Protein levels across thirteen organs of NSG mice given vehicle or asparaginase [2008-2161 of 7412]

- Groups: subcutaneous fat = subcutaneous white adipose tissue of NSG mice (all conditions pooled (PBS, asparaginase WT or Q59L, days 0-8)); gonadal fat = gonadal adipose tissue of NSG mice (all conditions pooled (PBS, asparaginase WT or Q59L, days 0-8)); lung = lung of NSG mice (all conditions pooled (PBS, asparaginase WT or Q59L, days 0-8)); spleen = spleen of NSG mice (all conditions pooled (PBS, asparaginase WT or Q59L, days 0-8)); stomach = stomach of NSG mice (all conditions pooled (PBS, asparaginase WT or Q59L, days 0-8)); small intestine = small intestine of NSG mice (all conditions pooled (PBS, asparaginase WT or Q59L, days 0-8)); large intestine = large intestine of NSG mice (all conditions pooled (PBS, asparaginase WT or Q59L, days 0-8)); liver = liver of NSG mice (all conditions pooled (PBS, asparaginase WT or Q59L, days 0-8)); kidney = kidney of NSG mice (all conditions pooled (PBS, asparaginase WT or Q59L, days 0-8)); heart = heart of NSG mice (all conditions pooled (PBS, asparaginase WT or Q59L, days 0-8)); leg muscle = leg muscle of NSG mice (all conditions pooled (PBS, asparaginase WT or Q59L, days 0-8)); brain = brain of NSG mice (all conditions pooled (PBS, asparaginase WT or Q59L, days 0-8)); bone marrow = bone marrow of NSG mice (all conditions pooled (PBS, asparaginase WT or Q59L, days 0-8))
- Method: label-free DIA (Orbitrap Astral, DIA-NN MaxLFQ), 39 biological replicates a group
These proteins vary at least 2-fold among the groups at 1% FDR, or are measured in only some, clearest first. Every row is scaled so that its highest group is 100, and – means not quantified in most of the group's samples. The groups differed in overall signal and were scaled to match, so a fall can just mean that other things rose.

symbol	name	subcutaneous fat	gonadal fat	lung	spleen	stomach	small intestine	large intestine	liver	kidney	heart	leg muscle	brain	bone marrow
Myo1f	Unconventional myosin-If	12	–	21	67	–	–	–	–	–	–	–	–	100
Agap3	Arf-GAP with GTPase, ANK repeat and PH domain-containing protein 3	16	14	27	18	18	–	12	14	12	20	–	100	12
Uba7	Ubiquitin-like modifier-activating enzyme 7	34	32	52	100	23	90	34	25	21	48	–	12	76
Cpb2	Carboxypeptidase B2	100	71	46	27	18	–	17	29	35	70	54	12	30
Cnnm4	Metal transporter CNNM4	–	–	12	18	22	41	100	–	–	–	–	16	23
Rps13	Small ribosomal subunit protein uS15	22	19	34	85	56	12	46	73	39	42	20	24	100
Txn	Thioredoxin	41	39	36	12	39	100	68	79	71	45	40	17	16
Amdhd2	N-acetylglucosamine-6-phosphate deacetylase	46	42	31	29	13	21	22	22	100	12	14	18	45
Csl	Citrate synthase	12	14	–	–	–	–	–	–	–	100	35	27	–
Cpn1	Carboxypeptidase N catalytic chain	100	75	85	28	25	24	12	73	51	67	43	12	46
Rpl35a	Large ribosomal subunit protein eL33	23	24	39	71	68	100	52	89	43	34	12	21	91
Rpl26	Large ribosomal subunit protein uL24	18	28	12	81	45	45	27	48	20	36	21	25	100
Hspd1	60 kDa heat shock protein, mitochondrial	34	32	13	15	25	30	26	100	85	70	24	33	12
Ppp1r12c	Protein phosphatase 1 regulatory subunit 12C	24	24	26	19	66	36	100	15	19	46	24	22	12
Tkt	Transketolase	100	85	42	42	58	46	81	78	62	12	15	45	82
Aif1	Allograft inflammatory factor 1	33	21	18	100	16	25	23	25	12	14	17	17	39
Arpp19	cAMP-regulated phosphoprotein 19	42	49	37	12	38	15	47	84	35	59	100	69	19
Cnn3	Calponin-3	20	23	39	37	100	15	37	35	59	25	12	35	16
Pgam1	Phosphoglycerate mutase 1	37	43	24	12	50	19	44	14	62	43	12	100	23
Pgp	Glycerol-3-phosphate phosphatase	18	23	14	25	12	17	25	13	20	48	100	37	34
Akr1b7	Aldo-keto reductase family 1 member B7	22	12	18	72	15	100	13	–	58	98	93	28	27
Heph	Hephaestin	21	26	12	–	–	100	68	–	12	–	–	14	12
Amn	Protein amnionless	–	–	–	–	–	12	–	–	100	–	–	–	–
Kiaa0513	Uncharacterized protein KIAA0513	–	–	18	13	15	–	14	–	–	–	–	100	12
Spcs3	Signal peptidase complex subunit 3	24	20	48	54	100	57	52	48	24	15	14	12	55
Bcap31	B-cell receptor-associated protein 31	94	100	57	29	36	30	32	19	28	12	17	21	26
Myo6	Unconventional myosin-VI	17	16	56	24	69	39	74	18	100	12	–	48	12
Myef2	Myelin expression factor 2	16	17	27	33	19	20	21	22	19	12	–	100	17
Lyrm2	LYR motif-containing protein 2	12	–	–	–	–	–	–	27	54	100	–	18	–
Clca1	Calcium-activated chloride channel regulator 1	–	–	–	–	7	32	100	–	–	–	–	–	–
Rbp2	Retinol-binding protein 2	–	–	–	–	100	15	12	–	–	–	–	–	–
Nmi	N-myc-interactor	36	41	42	39	29	100	57	79	29	43	43	12	35
Col6a6	Collagen alpha-6(VI) chain	66	100	14	16	12	–	–	–	13	54	41	–	–
Mrpl13	Large ribosomal subunit protein uL13m	35	33	12	27	44	60	57	49	62	100	43	37	27
Rplp0	Large ribosomal subunit protein uL10	35	35	38	95	66	12	55	93	37	23	25	21	100
Sema4f	Semaphorin-4F	70	100	12	–	16	–	16	–	–	–	–	21	–
Gpx7	Glutathione peroxidase 7	100	83	51	19	25	12	29	–	–	25	45	12	16
Acmsd	2-amino-3-carboxymuconate-6-semialdehyde decarboxylase	–	–	–	–	–	–	–	12	100	–	–	–	–
Camkk2	Calcium/calmodulin-dependent protein kinase kinase 2	14	12	–	34	16	–	–	–	–	–	–	100	30
Ppfia3	Liprin-alpha-3	–	–	–	–	11	–	7	–	–	–	–	100	–
Rps25	Small ribosomal subunit protein eS25	28	28	12	90	67	38	59	100	24	44	35	31	92
F10	Coagulation factor X	98	48	91	52	24	32	16	88	62	100	55	12	72
Slc25a35	Solute carrier family 25 member 35	69	53	31	20	100	–	89	–	32	26	14	12	–
Lipa	Lysosomal acid lipase/cholesteryl ester hydrolase	59	52	51	100	27	–	24	82	85	12	–	15	56
Txnrd2	Thioredoxin reductase 2, mitochondrial	30	31	18	88	18	–	12	38	32	100	38	31	75
Scg5	Neuroendocrine protein 7B2	18	–	100	–	12	–	23	–	–	–	–	54	–
Mettl9	Protein-L-histidine N-pros-methyltransferase	33	33	19	–	21	–	–	12	100	–	–	28	29
Man2a1	Alpha-mannosidase 2	76	81	58	100	84	59	82	99	58	–	–	12	84
Ptprf	Receptor-type tyrosine-protein phosphatase F	24	35	64	15	37	65	49	100	100	12	–	53	12
Faah	Fatty-acid amide hydrolase 1	–	–	27	–	23	12	18	100	39	–	–	56	–
2310061I04Rik	RIKEN cDNA 2310061I04 gene	–	15	–	–	37	–	12	29	45	65	–	100	–
Git1	ARF GTPase-activating protein GIT1	26	26	46	32	25	26	20	12	26	15	18	100	22
Neu1	Sialidase-1	16	16	12	28	34	56	57	21	100	22	29	22	42
Itgb4	Integrin beta-4	54	20	16	17	72	72	100	–	12	–	38	–	–
Itpk1	Inositol-tetrakisphosphate 1-kinase	14	18	14	17	24	100	42	17	12	–	–	40	18
Hapln1	Hyaluronan and proteoglycan link protein 1	–	–	–	–	–	–	12	–	–	–	–	100	–
Ndufaf4	NADH dehydrogenase [ubiquinone] 1 alpha subcomplex assembly factor 4	20	19	15	12	35	23	24	28	44	100	25	56	12
Dgkg	Diacylglycerol kinase gamma	–	–	14	23	–	–	12	–	23	–	–	100	37
Prdx6	Peroxiredoxin-6	30	40	100	14	12	18	20	45	22	42	26	28	14
C1qb	Complement C1q subcomponent subunit B	100	53	20	64	17	22	13	22	12	15	28	51	34
Mmaa	Methylmalonic aciduria type A homolog, mitochondrial	42	42	22	14	56	30	34	45	50	100	32	32	12
Mrpl22	Large ribosomal subunit protein uL22m	24	26	12	34	37	55	54	41	48	100	38	34	35
Mettl26	Methyltransferase-like 26	15	21	12	14	19	–	24	100	98	–	23	14	16
Dnaja3	DnaJ homolog subfamily A member 3, mitochondrial	28	23	15	14	22	23	23	62	66	100	40	29	12
Rmdn2	Regulator of microtubule dynamics protein 2	28	28	100	–	37	–	12	93	19	–	–	13	–
Rbp1	Retinol-binding protein 1	39	54	100	12	48	20	20	66	62	70	31	36	13
Nasp	Nuclear autoantigenic sperm protein	22	20	15	96	27	93	55	40	39	31	–	12	100
Rap1gap	Rap1 GTPase-activating protein 1	–	–	12	–	16	–	26	–	20	–	–	100	–
Iqsec2	IQ motif and SEC7 domain-containing protein 2	13	12	18	22	15	18	13	–	22	19	–	100	26
Rpl23	Large ribosomal subunit protein uL14	33	29	12	100	61	27	44	20	17	55	43	39	100
Nqo2	Ribosyldihydronicotinamide dehydrogenase [quinone]	37	26	28	24	12	22	25	100	49	94	95	18	25
Endod1	Endonuclease domain-containing 1 protein	29	34	78	45	45	31	41	–	13	12	–	100	27
Sumo3	Small ubiquitin-related modifier 3	–	13	12	–	17	24	20	19	13	–	–	–	100
Pls3	Plastin-3	39	37	100	22	51	14	18	41	41	15	12	33	13
Rttn	Rotatin	–	–	–	12	100	–	16	–	–	–	–	–	–
Safb	Scaffold attachment factor B1	22	18	19	21	21	100	27	12	31	24	17	30	16
Nckap1l	Nck-associated protein 1-like	28	25	32	98	12	–	16	–	–	–	–	17	100
Chp2	Calcineurin B homologous protein 2	22	–	–	–	12	58	100	–	–	–	–	–	–
Mark1	Serine/threonine-protein kinase MARK1	20	16	13	12	19	–	18	–	–	–	–	100	–
Wipf2	WAS/WASL-interacting protein family member 2	23	20	26	16	34	38	31	29	33	–	–	100	12
Cox16	Cytochrome c oxidase assembly protein COX16 homolog, mitochondrial	19	19	–	12	25	100	35	50	25	71	27	15	–
Btf3l4	Transcription factor BTF3 homolog 4	32	28	12	–	27	55	45	75	100	51	–	37	17
Rab33b	Ras-related protein Rab-33B	40	40	55	44	39	–	37	12	21	30	16	100	30
Tpt1	Translationally-controlled tumor protein	47	53	12	34	21	32	28	46	39	57	100	33	42
Srp14	Signal recognition particle 14 kDa protein	12	15	21	42	23	100	27	35	21	20	16	20	68
Shank2	SH3 and multiple ankyrin repeat domains protein 2	–	–	12	–	46	–	14	100	29	–	–	98	–
Acot9	Acyl-coenzyme A thioesterase 9, mitochondrial	66	64	67	49	58	31	43	12	100	86	53	89	43
Tpbg	Trophoblast glycoprotein	–	–	–	–	12	–	15	–	–	–	–	100	–
Cracdl	Capping protein inhibiting regulator of actin like	–	–	12	23	20	31	23	–	48	–	–	100	–
Dhrs1	Dehydrogenase/reductase SDR family member 1	52	69	42	49	46	43	29	100	70	24	12	56	26
Adi1	Acireductone dioxygenase	38	44	16	12	30	28	24	100	36	24	46	29	17
Rnf213	E3 ubiquitin-protein ligase RNF213	25	20	38	82	28	100	41	39	28	12	15	13	77
Gstt1	Glutathione S-transferase theta-1	94	81	98	49	60	15	64	74	100	13	12	20	17
Tbxas1	Thromboxane-A synthase	29	21	42	100	12	–	–	–	–	–	–	–	83
Nedd8	Ubiquitin-like protein NEDD8	60	61	25	12	36	65	51	77	85	100	71	66	13
Prkcsh	Glucosidase 2 subunit beta	58	53	28	13	34	39	58	100	85	19	26	23	14
Stam	Signal transducing adapter molecule 1	39	38	40	19	39	44	37	61	79	35	34	100	13
Timmdc1	Complex I assembly factor TIMMDC1, mitochondrial	22	25	13	19	38	18	30	30	30	100	30	28	22
Aldh16a1	Aldehyde dehydrogenase family 16 member A1	36	36	39	93	44	88	67	65	55	27	23	13	100
Trex1	Three-prime repair exonuclease 1	58	51	26	40	20	100	23	22	–	–	–	13	35
Mrps23	Small ribosomal subunit protein mS23	34	33	13	21	33	38	39	57	46	100	42	39	26
Hsd17b2	Estradiol 17-beta-dehydrogenase 2	–	–	–	–	20	13	64	100	13	–	–	–	–
Esd	S-formylglutathione hydrolase	40	42	27	41	63	13	57	91	100	86	97	42	31
Nf1	Neurofibromin	23	23	26	26	26	21	21	13	49	–	–	100	22
Mlip	Muscular LMNA-interacting protein	–	–	–	–	–	–	–	–	–	100	66	13	–
Afg2b	ATPase family gene 2 protein homolog B	18	15	14	24	14	–	15	21	14	100	93	13	25
Rasa3	Ras GTPase-activating protein 3	58	64	56	96	24	24	23	13	13	20	17	49	100
Cldn3	Claudin-3	–	–	13	–	–	100	86	24	–	–	–	–	–
Sec61b	Protein transport protein Sec61 subunit beta	42	42	53	51	100	74	67	46	24	13	19	26	39
Septin11	Septin-11	23	20	37	28	24	24	25	17	21	13	13	100	23
Ctsh	Pro-cathepsin H	35	23	46	66	13	–	15	100	78	–	–	–	43
Dlg3	Disks large homolog 3	–	–	18	13	20	37	25	16	21	–	–	100	–
Mogs	Mannosyl-oligosaccharide glucosidase	33	29	55	67	66	64	61	78	28	17	13	31	100
Hdhd2	Haloacid dehalogenase-like hydrolase domain-containing protein 2	44	43	27	14	24	13	31	24	38	100	88	94	17
Serpina3i	Serine (or cysteine) peptidase inhibitor, clade A, member 3I	37	18	66	100	–	–	–	55	–	–	–	12	73
Nup210	Nuclear pore membrane glycoprotein 210	13	18	60	66	24	37	27	35	33	–	–	31	100
Ybx2	Y-box-binding protein 2	23	31	–	–	19	13	17	–	37	100	71	–	–
Psme1	Proteasome activator complex subunit 1	61	56	50	35	33	100	52	95	32	47	13	13	28
Tnik	Traf2 and NCK-interacting protein kinase	–	–	19	17	13	26	13	–	–	14	–	100	17
Bcl2l13	Bcl-2-like protein 13	77	100	25	25	46	13	24	38	31	89	87	43	27
Plgrkt	Plasminogen receptor (KT)	41	58	19	28	56	71	100	–	14	13	13	18	27
Madd	MAP kinase-activating death domain protein	–	–	13	18	14	–	13	–	–	–	–	100	19
Steap3	Metalloreductase STEAP3	100	70	97	95	28	23	22	22	13	25	28	17	64
Smyd2	N-lysine methyltransferase SMYD2	20	17	–	–	–	–	13	–	–	73	100	13	–
Tns3	Tensin-3	13	16	71	100	31	27	25	27	23	–	–	23	22
Dpp10	Inactive dipeptidyl peptidase 10	16	16	–	–	20	–	13	–	–	–	–	100	–
Ap1b1	AP-1 complex subunit beta-1	31	25	32	36	31	15	26	30	32	13	17	100	37
Ap3s2	AP-3 complex subunit sigma-2	13	–	45	28	41	17	26	19	38	27	–	100	24
Sec24d	SEC24 homolog D, COPII coat complex component	43	39	37	52	74	100	70	85	24	–	–	13	51
Hspa5	Endoplasmic reticulum chaperone BiP	33	34	20	24	34	26	34	100	34	36	23	13	24
Cacnb3	Voltage-dependent L-type calcium channel subunit beta-3	–	–	14	–	13	–	13	–	–	–	–	100	–
Rapgef2	Rap guanine nucleotide exchange factor 2	26	32	23	25	25	–	13	19	–	–	–	100	25
Rpl18	Large ribosomal subunit protein eL18	33	37	36	80	70	23	51	66	31	29	13	25	100
Sdc4	Syndecan-4	–	13	23	–	17	35	33	20	100	–	–	24	–
Ywhab	14-3-3 protein beta/alpha	87	100	31	26	22	13	22	21	21	19	13	58	21
Inpp4a	Inositol polyphosphate-4-phosphatase type I A	13	13	20	32	41	25	20	–	–	–	–	100	34
Blvra	Biliverdin reductase A	31	40	34	100	23	13	19	18	44	13	13	24	71
Tnpo2	Transportin-2	43	44	71	42	52	33	38	25	13	–	–	100	36
Lyrm4	LYR motif-containing protein 4	20	19	13	16	19	34	20	41	76	100	25	34	14
Gnai2	Guanine nucleotide-binding protein G(i) subunit alpha-2	61	67	100	57	39	21	35	17	29	41	13	72	67
Akt2	RAC-beta serine/threonine-protein kinase	92	100	22	27	26	21	13	18	21	24	33	20	31
Ptges2	Prostaglandin E synthase 2	35	34	14	16	51	18	33	31	60	100	45	48	13
Calu	Calumenin	99	74	58	25	46	68	71	85	71	100	88	24	13
Psme2	Proteasome activator complex subunit 2	39	48	68	64	29	100	46	37	23	28	13	13	50
Mrpl28	Large ribosomal subunit protein bL28m	26	29	13	29	39	82	46	54	31	100	32	34	31
Lima1	LIM domain and actin-binding protein 1	36	27	50	57	78	91	100	74	69	21	27	13	29
Arpc1a	Actin-related protein 2/3 complex subunit 1A	14	14	19	20	31	24	19	13	38	32	23	100	16
Pxn	Paxillin	57	62	74	29	22	40	36	64	100	33	60	13	29
Elob	Elongin-B	36	37	18	13	29	29	30	39	30	60	100	37	16
Fbln1	Fibulin-1	38	55	50	19	100	23	76	24	23	33	33	–	13
Ufc1	Ubiquitin-fold modifier-conjugating enzyme 1	27	29	21	18	44	100	20	25	25	13	21	38	26
Slc5a12	Sodium-coupled monocarboxylate transporter 2	–	–	–	–	–	13	–	–	100	–	–	–	–
Rab43	Ras-related protein Rab-43	24	26	35	100	34	–	37	46	21	–	–	13	50
Zyx	Zyxin	33	31	100	54	29	26	48	13	26	37	22	20	39